# Blood metabolites in adolescent girls with and without PCOS during an insulin clamp and an oral glucose tolerance test (positive ion mode)

EDTA blood was drawn from adolescent girls with or without polycystic ovary syndrome (PCOS) at two points in each of two procedures. In the insulin clamp, samples were taken at the start and at 270 minutes. In the oral glucose tolerance test, samples were taken fasting and 120 minutes after a glucose drink. Raised insulin during these tests shifts the body from burning fat toward using glucose. Insulin resistance is common in PCOS.

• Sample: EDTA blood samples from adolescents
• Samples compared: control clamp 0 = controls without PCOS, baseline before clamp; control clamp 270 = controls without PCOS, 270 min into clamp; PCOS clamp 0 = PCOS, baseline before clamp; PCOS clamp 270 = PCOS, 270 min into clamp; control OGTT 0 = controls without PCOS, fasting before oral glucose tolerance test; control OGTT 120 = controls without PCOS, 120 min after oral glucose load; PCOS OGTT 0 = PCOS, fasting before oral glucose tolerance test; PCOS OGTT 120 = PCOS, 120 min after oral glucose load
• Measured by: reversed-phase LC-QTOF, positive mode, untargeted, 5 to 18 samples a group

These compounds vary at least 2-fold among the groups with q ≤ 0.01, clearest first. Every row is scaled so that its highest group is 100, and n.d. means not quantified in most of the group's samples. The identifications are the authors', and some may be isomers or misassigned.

Compound	control clamp 0	control clamp 270	PCOS clamp 0	PCOS clamp 270	control OGTT 0	control OGTT 120	PCOS OGTT 0	PCOS OGTT 120
Hexanoylcarnitine (tentative)	98	22	62	16	100	45	56	29
Alpha-linolenic acid	87	20	95	21	88	18	100	43
MG 18:1	15	9	17	12	45	31	97	100
Glycochenodeoxycholic acid	88	14	70	16	18	75	48	100
PC 16:0_18:0	94	40	74	26	100	53	69	52
Glycerophosphocholine	35	48	57	79	14	41	29	100
CAR 8:1 (tentative)	87	67	43	36	100	87	30	29
Nicotinamide	83	28	100	50	60	42	63	44
Glycocholic acid	44	35	89	30	24	66	74	100
Hypoxanthine	98	56	100	41	51	25	44	23

Hexanoylcarnitine and alpha-linolenic acid are lower after insulin exposure in both groups. This is consistent with reduced release and oxidation of fatty acids. Glycine-conjugated bile acids are higher 120 minutes after the glucose drink than in the fasting sample.